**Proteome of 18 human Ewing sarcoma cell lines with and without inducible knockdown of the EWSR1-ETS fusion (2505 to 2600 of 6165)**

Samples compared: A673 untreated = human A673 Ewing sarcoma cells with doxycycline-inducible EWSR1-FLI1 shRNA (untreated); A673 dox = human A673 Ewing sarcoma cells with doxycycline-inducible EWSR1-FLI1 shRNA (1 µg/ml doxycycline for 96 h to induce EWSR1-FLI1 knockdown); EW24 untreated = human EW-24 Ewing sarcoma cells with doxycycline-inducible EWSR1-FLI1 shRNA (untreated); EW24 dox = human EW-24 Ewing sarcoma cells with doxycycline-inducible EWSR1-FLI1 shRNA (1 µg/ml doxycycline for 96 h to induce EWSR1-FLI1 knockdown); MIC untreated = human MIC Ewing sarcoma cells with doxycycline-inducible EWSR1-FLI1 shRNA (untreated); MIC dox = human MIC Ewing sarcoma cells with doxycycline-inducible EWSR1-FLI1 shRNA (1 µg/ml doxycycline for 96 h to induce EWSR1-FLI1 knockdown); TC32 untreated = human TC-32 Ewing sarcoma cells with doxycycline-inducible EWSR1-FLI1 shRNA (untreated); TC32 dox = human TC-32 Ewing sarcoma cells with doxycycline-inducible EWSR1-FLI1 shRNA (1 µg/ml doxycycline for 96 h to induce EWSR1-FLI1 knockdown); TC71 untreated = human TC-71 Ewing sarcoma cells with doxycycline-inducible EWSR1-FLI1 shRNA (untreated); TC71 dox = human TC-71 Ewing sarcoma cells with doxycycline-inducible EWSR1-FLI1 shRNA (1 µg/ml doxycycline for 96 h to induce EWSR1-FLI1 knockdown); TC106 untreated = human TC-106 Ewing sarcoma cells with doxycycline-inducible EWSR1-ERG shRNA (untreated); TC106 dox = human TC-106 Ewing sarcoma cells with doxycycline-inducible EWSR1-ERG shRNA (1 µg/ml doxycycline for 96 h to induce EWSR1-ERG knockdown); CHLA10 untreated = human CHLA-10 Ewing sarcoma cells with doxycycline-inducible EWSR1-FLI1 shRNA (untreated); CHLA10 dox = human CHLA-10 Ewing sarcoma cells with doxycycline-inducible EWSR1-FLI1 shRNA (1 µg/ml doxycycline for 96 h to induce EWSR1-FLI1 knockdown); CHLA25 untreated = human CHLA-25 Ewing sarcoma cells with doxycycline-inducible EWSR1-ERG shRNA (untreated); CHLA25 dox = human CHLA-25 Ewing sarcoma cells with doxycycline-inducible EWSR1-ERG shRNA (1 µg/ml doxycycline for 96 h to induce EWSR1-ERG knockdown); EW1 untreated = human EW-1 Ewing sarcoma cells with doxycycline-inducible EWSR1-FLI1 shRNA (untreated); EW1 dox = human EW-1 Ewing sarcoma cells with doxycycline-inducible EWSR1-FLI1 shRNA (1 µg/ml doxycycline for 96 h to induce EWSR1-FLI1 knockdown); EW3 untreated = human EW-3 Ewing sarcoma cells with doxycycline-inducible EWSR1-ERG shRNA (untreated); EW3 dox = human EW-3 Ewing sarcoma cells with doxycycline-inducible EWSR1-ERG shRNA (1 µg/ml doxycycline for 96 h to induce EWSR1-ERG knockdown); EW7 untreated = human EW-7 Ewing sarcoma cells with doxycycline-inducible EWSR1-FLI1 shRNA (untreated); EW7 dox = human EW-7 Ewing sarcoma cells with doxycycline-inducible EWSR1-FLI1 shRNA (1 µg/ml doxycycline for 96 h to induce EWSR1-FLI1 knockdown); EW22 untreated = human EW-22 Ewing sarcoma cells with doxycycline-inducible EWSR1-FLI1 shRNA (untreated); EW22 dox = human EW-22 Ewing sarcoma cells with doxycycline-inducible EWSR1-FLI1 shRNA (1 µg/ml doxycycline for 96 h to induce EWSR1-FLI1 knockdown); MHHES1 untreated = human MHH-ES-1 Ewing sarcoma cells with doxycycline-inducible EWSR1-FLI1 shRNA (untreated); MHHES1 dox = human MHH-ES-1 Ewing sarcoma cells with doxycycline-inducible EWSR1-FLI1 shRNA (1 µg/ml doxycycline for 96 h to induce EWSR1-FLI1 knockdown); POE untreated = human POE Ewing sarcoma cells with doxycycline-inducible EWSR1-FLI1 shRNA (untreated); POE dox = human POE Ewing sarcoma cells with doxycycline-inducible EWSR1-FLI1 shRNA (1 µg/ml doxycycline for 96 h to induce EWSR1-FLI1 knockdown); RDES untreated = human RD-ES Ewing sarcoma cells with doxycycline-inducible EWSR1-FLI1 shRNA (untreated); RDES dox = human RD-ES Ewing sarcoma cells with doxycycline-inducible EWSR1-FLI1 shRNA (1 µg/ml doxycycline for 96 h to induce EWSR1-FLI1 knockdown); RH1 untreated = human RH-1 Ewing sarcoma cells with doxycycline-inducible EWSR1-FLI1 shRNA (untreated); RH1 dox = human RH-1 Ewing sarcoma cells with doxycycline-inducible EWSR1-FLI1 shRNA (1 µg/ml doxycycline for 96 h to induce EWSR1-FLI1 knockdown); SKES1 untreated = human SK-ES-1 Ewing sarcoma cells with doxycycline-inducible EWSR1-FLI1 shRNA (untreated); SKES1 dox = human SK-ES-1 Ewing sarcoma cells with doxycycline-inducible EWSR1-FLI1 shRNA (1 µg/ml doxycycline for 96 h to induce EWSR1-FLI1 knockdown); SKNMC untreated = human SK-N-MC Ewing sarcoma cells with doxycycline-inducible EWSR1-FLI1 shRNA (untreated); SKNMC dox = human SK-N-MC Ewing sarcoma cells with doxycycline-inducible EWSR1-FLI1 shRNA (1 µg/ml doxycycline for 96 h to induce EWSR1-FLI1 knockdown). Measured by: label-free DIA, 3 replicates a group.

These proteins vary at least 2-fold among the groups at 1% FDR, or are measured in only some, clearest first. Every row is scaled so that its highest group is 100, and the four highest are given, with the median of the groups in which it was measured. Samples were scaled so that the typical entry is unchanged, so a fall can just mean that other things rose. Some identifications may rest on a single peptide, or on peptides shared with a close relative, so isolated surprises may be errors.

DNAJC10 (DnaJ homolog subfamily C member 10): CHLA25 dox (100), EW22 dox (97), CHLA10 untreated (89), CHLA25 untreated (85), median of 36 (50); FAR1 (Fatty acyl-CoA reductase 1): TC71 untreated (100), EW1 untreated (76), RH1 untreated (60), MHHES1 untreated (57), median of 28 (37); TXNDC9 (Thioredoxin domain-containing protein 9): RH1 untreated (100), RH1 dox (84), SKNMC untreated (77), SKNMC dox (72), median of 34 (37); ANP32E (Acidic leucine-rich nuclear phosphoprotein 32 family member E): CHLA10 dox (100), CHLA10 untreated (96), EW3 untreated (75), TC32 untreated (73), median of 36 (44); FMNL3 (Formin-like protein 3): EW7 dox (100), CHLA10 dox (91), A673 dox (80), EW7 untreated (79), median of 26 (48); NOP9 (Nucleolar protein 9): TC71 untreated (100), TC71 dox (94), TC106 untreated (85), TC106 dox (75), median of 36 (36); TM9SF2 (Transmembrane 9 superfamily member 2): TC71 untreated (100), TC71 dox (99), TC106 untreated (89), EW1 dox (82), median of 36 (47); ANKRD52 (Serine/threonine-protein phosphatase 6 regulatory ankyrin repeat subunit C): POE untreated (100), POE dox (79), EW7 untreated (75), EW7 dox (62), median of 12 (21); INTS8 (Integrator complex subunit 8): RH1 untreated (100), RH1 dox (97), TC71 untreated (88), A673 untreated (83), median of 22 (59); DOCK1 (Dedicator of cytokinesis protein 1): MHHES1 untreated (100), MHHES1 dox (99), MIC untreated (92), MIC dox (85), median of 22 (70); RRP1B (Ribosomal RNA processing protein 1 homolog B): TC71 untreated (100), EW1 untreated (89), EW1 dox (77), MIC untreated (77), median of 36 (46); HEATR1 (HEAT repeat-containing protein 1): TC71 untreated (100), EW1 untreated (90), TC71 dox (78), EW1 dox (71), median of 36 (37); NDUFA4 (Cytochrome c oxidase subunit NDUFA4): RH1 untreated (100), RH1 dox (98), CHLA10 untreated (93), POE untreated (79), median of 36 (55); ARL2 (ADP-ribosylation factor-like protein 2): SKNMC untreated (100), SKNMC dox (100), TC32 dox (83), EW3 untreated (74), median of 36 (60); HNRNPF (Heterogeneous nuclear ribonucleoprotein F): CHLA25 untreated (100), CHLA25 dox (85), EW7 untreated (69), EW7 dox (65), median of 36 (35); APPL1 (DCC-interacting protein 13-alpha): MIC untreated (100), MIC dox (100), TC32 untreated (94), TC32 dox (79), median of 36 (44); PFKM (ATP-dependent 6-phosphofructokinase, muscle type): POE untreated (100), POE dox (92), EW7 untreated (74), RH1 dox (74), median of 36 (44); EXOG (Nuclease EXOG, mitochondrial): EW3 untreated (100), EW3 dox (96), TC32 untreated (83), MIC dox (70), median of 14 (54); MRPL34 (Large ribosomal subunit protein bL34m): POE dox (100), POE untreated (99), EW3 untreated (91), RH1 dox (91), median of 36 (71); UBA1 (Ubiquitin-like modifier-activating enzyme 1): RH1 untreated (100), RH1 dox (93), EW22 untreated (79), MIC untreated (78), median of 36 (40); SCO1 (Protein SCO1 homolog, mitochondrial): SKES1 dox (100), MHHES1 dox (81), EW3 dox (79), SKES1 untreated (77), median of 32 (30); CCDC136 (Coiled-coil domain-containing protein 136): CHLA10 dox (100), CHLA10 untreated (75), SKES1 dox (60), EW22 dox (58), median of 34 (33); H1-4 (Histone H1.4): TC71 untreated (100), MIC untreated (75), TC71 dox (71), EW7 untreated (58), median of 36 (23); TMOD3 (Tropomodulin-3): A673 dox (100), MHHES1 dox (84), RDES dox (78), SKNMC dox (76), median of 36 (41); NDUFV1 (NADH dehydrogenase [ubiquinone] flavoprotein 1, mitochondrial): TC71 untreated (100), EW3 untreated (93), EW3 dox (90), TC71 dox (87), median of 36 (64); SMYD5 (Protein-lysine N-trimethyltransferase SMYD5): RH1 untreated (100), RH1 dox (94), POE untreated (86), A673 untreated (81), median of 36 (44); SRPRB (Signal recognition particle receptor subunit beta): TC71 dox (100), TC71 untreated (98), RDES dox (95), RDES untreated (80), median of 36 (46); PNISR (Arginine/serine-rich protein PNISR): MIC dox (100), MIC untreated (91), POE untreated (47), RH1 untreated (44), median of 24 (32); PSAP (Prosaposin): MHHES1 dox (100), EW22 dox (69), A673 dox (59), EW7 dox (55), median of 36 (31); ATP6V0A1 (V-type proton ATPase 116 kDa subunit a 1): CHLA25 dox (100), EW3 dox (95), CHLA25 untreated (71), TC106 dox (70), median of 32 (34).
MCM6 (DNA replication licensing factor MCM6): MIC untreated (100), A673 untreated (93), MIC dox (92), RH1 untreated (90), median of 36 (55); POLR3D (DNA-directed RNA polymerase III subunit RPC4): EW22 untreated (100), EW22 dox (88), SKES1 dox (87), SKES1 untreated (86), median of 26 (42); SRM (Spermidine synthase): CHLA10 untreated (100), SKES1 untreated (82), SKES1 dox (77), CHLA10 dox (71), median of 36 (44); PPAN (Suppressor of SWI4 1 homolog): TC71 untreated (100), RH1 untreated (100), RH1 dox (95), MHHES1 untreated (93), median of 30 (36); NDUFB10 (NADH dehydrogenase [ubiquinone] 1 beta subcomplex subunit 10): EW3 untreated (100), CHLA10 untreated (91), TC71 dox (89), EW3 dox (87), median of 36 (59); ERG28 (Ergosterol biosynthetic protein 28 homolog): EW22 dox (100), EW22 untreated (77), MIC dox (66), MIC untreated (64), median of 36 (49); MRPL12 (Large ribosomal subunit protein bL12m): TC106 dox (100), TC106 untreated (84), TC71 dox (54), MHHES1 dox (53), median of 36 (26); FRYL (Protein furry homolog-like): EW7 dox (100), EW1 untreated (68), EW1 dox (64), EW7 untreated (60), median of 36 (39); PLXNB3 (Plexin-B3): RDES untreated (100), TC32 untreated (75), TC32 dox (71), RDES dox (69), median of 16 (23); CDIPT (CDP-diacylglycerol--inositol 3-phosphatidyltransferase): RH1 dox (100), CHLA25 dox (90), EW7 dox (87), RH1 untreated (80), median of 36 (53); ACOT9 (Acyl-coenzyme A thioesterase 9, mitochondrial): RDES dox (100), A673 dox (82), MHHES1 dox (82), RDES untreated (77), median of 32 (41); SERINC1 (Serine incorporator 1): POE untreated (100), CHLA10 untreated (83), SKES1 dox (75), POE dox (70), median of 32 (44); DNAJC3 (DnaJ homolog subfamily C member 3): EW22 untreated (100), EW22 dox (93), RDES dox (80), EW1 dox (65), median of 18 (29); PTPRK (Receptor-type tyrosine-protein phosphatase kappa): TC71 untreated (100), TC71 dox (80), SKNMC dox (13), SKNMC untreated (12), median of 6 (12); GGA2 (ADP-ribosylation factor-binding protein GGA2): POE untreated (100), POE dox (77), EW3 untreated (73), EW3 dox (65), median of 34 (42); ELOC (Elongin-C): TC106 dox (100), CHLA25 untreated (78), CHLA25 dox (75), TC106 untreated (68), median of 36 (36); APLP2 (Amyloid beta precursor like protein 2): SKNMC untreated (100), EW1 dox (61), SKNMC dox (59), A673 dox (52), median of 14 (32); CYB5B (Cytochrome b5 type B): CHLA25 untreated (100), CHLA25 dox (91), RDES dox (84), SKNMC untreated (78), median of 36 (42); RCN2 (Reticulocalbin-2): EW22 dox (100), A673 dox (88), TC106 dox (85), EW22 untreated (74), median of 36 (40); RMND5A (E3 ubiquitin-protein transferase RMND5A): EW22 untreated (100), A673 untreated (100), EW3 untreated (97), TC71 untreated (96), median of 36 (75); MAPK7 (Mitogen-activated protein kinase 7): SKNMC dox (100), SKNMC untreated (97), SKES1 dox (95), SKES1 untreated (79), median of 20 (28); AUH (Methylglutaconyl-CoA hydratase, mitochondrial): EW1 dox (100), EW1 untreated (72), SKES1 dox (21), EW7 dox (16), median of 8 (14); PPM1A (Protein phosphatase 1A): CHLA10 untreated (100), CHLA10 dox (94), EW3 dox (81), EW3 untreated (78), median of 36 (49); NANS (N-acetylneuraminate-9-phosphate synthase): EW3 dox (100), RDES dox (72), EW3 untreated (68), POE dox (66), median of 36 (34); MAVS (Mitochondrial antiviral-signaling protein): EW7 dox (100), EW22 dox (94), CHLA10 dox (82), EW1 dox (77), median of 36 (45); WRNIP1 (ATPase WRNIP1): MHHES1 dox (100), EW22 dox (99), EW22 untreated (93), EW7 dox (91), median of 34 (42); PDCD6 (Programmed cell death protein 6): EW24 dox (100), TC106 dox (98), MHHES1 dox (93), TC106 untreated (89), median of 36 (46); TRAPPC6B (Trafficking protein particle complex subunit 6B): EW3 dox (100), TC32 dox (93), TC32 untreated (86), EW3 untreated (82), median of 12 (25); GGCX (Vitamin K-dependent gamma-carboxylase): POE untreated (100), POE dox (97), RDES untreated (84), TC106 untreated (81), median of 36 (39); FDPS (Farnesyl pyrophosphate synthase): TC32 untreated (100), TC32 dox (92), CHLA25 untreated (63), EW3 untreated (59), median of 36 (42).
GPX8 (Probable glutathione peroxidase 8): TC106 dox (100), SKNMC dox (88), TC71 dox (86), POE dox (85), median of 32 (53); CHMP2A (Charged multivesicular body protein 2a): TC32 dox (100), TC32 untreated (99), EW3 dox (92), MHHES1 untreated (87), median of 36 (74); MCM3 (DNA replication licensing factor MCM3): MIC untreated (100), MIC dox (94), TC106 untreated (88), RH1 untreated (80), median of 36 (55); SEC22B (Vesicle-trafficking protein SEC22b): MHHES1 dox (100), EW22 dox (75), CHLA10 dox (75), SKES1 dox (67), median of 36 (38); BCAS3 (BCAS3 microtubule associated cell migration factor): MHHES1 untreated (100), A673 untreated (89), SKNMC untreated (82), A673 dox (79), median of 36 (51); TMX3 (Protein disulfide-isomerase TMX3): EW24 dox (100), EW24 untreated (94), CHLA25 dox (84), CHLA25 untreated (79), median of 36 (42); TPMT (Thiopurine S-methyltransferase): A673 dox (100), A673 untreated (82), EW7 dox (77), EW7 untreated (68), median of 18 (38); H1-10 (Histone H1.10): MIC dox (100), MIC untreated (81), RDES dox (63), RDES untreated (58), median of 36 (31); IDE (Insulin-degrading enzyme): CHLA25 dox (100), CHLA25 untreated (71), EW1 untreated (61), RDES untreated (59), median of 36 (32); LLGL1 (Lethal(2) giant larvae protein homolog 1): SKES1 untreated (100), SKES1 dox (99), EW22 dox (92), EW24 dox (85), median of 28 (50); NSF (Vesicle-fusing ATPase): SKES1 dox (100), EW24 dox (100), EW24 untreated (99), SKNMC dox (97), median of 36 (50); UTP14A (U3 small nucleolar RNA-associated protein 14 homolog A): TC71 untreated (100), EW1 untreated (67), TC71 dox (62), EW1 dox (58), median of 36 (37); CCND1 (G1/S-specific cyclin-D1): POE dox (100), POE untreated (88), MHHES1 untreated (78), TC32 untreated (69), median of 36 (50); NDUFAF3 (NADH dehydrogenase [ubiquinone] 1 alpha subcomplex assembly factor 3): EW3 dox (100), EW3 untreated (73), TC106 dox (73), SKNMC untreated (68), median of 36 (43); PLOD1 (Procollagen-lysine,2-oxoglutarate 5-dioxygenase 1): EW22 dox (100), SKNMC dox (72), TC71 dox (72), A673 dox (67), median of 36 (43); ARFGAP1 (ADP-ribosylation factor GTPase-activating protein 1): EW7 dox (100), RDES dox (96), EW7 untreated (92), RH1 dox (76), median of 36 (49); RIOK2 (Serine/threonine-protein kinase RIO2): SKNMC untreated (100), SKNMC dox (88), TC71 untreated (79), TC32 untreated (72), median of 36 (45); CYP20A1 (Cytochrome P450 20A1): CHLA10 dox (100), TC32 dox (93), TC32 untreated (76), CHLA10 untreated (64), median of 36 (46); RFT1 (Man(5)GlcNAc(2)-PP-dolichol translocation protein RFT1): SKNMC untreated (100), TC32 untreated (93), SKNMC dox (92), MIC untreated (90), median of 30 (60); UBE4A (Ubiquitin conjugation factor E4 A): SKNMC dox (100), SKNMC untreated (99), A673 untreated (89), A673 dox (86), median of 34 (40); SYNGR2 (Synaptogyrin-2): TC71 untreated (100), TC71 dox (99), EW7 dox (91), EW24 dox (86), median of 34 (49); WDR48 (WD repeat-containing protein 48): RDES dox (100), EW7 dox (93), EW7 untreated (83), RDES untreated (55), median of 30 (33); HNRNPAB (Heterogeneous nuclear ribonucleoprotein A/B): TC106 untreated (100), TC106 dox (100), CHLA10 untreated (66), CHLA10 dox (62), median of 36 (45); DLG1 (Disks large homolog 1): EW7 dox (100), EW7 untreated (84), CHLA25 dox (78), EW22 dox (71), median of 36 (50); EPN1 (Epsin-1): CHLA10 dox (100), CHLA25 untreated (99), CHLA25 dox (94), CHLA10 untreated (92), median of 34 (49); RBM42 (RNA-binding protein 42): EW3 untreated (100), RH1 dox (93), RH1 untreated (90), SKES1 untreated (57), median of 36 (30); CEP250 (Centrosome-associated protein CEP250): CHLA25 untreated (100), CHLA25 dox (98), TC106 dox (92), TC71 untreated (81), median of 36 (30); GHITM (Growth hormone-inducible transmembrane protein): RDES dox (100), EW7 dox (92), EW7 untreated (82), MHHES1 dox (79), median of 34 (42); GRK2 (Beta-adrenergic receptor kinase 1): CHLA25 dox (100), CHLA25 untreated (90), RH1 untreated (80), RH1 dox (71), median of 36 (47); STAG1 (Cohesin subunit SA-1): RH1 untreated (100), RH1 dox (94), MIC untreated (93), MIC dox (83), median of 36 (34).
NUDT1 (Oxidized purine nucleoside triphosphate hydrolase): SKNMC untreated (100), MIC dox (99), CHLA10 untreated (98), MIC untreated (97), median of 36 (56); MSI1 (RNA-binding protein Musashi homolog 1): POE dox (100), POE untreated (87), CHLA10 dox (32), TC71 dox (26), median of 10 (22); ERP29 (Endoplasmic reticulum resident protein 29): EW24 dox (100), POE dox (98), SKES1 dox (96), TC71 dox (91), median of 36 (46); C1QBP (Complement component 1 Q subcomponent-binding protein, mitochondrial): EW1 untreated (100), EW1 dox (90), MHHES1 dox (62), MHHES1 untreated (48), median of 36 (34); SHROOM2 (Protein Shroom2): EW22 untreated (100), EW7 dox (61), EW22 dox (39), EW7 untreated (35), median of 20 (18); HSPE1 (10 kDa heat shock protein, mitochondrial): TC106 dox (100), TC106 untreated (71), SKES1 dox (40), SKES1 untreated (34), median of 36 (17).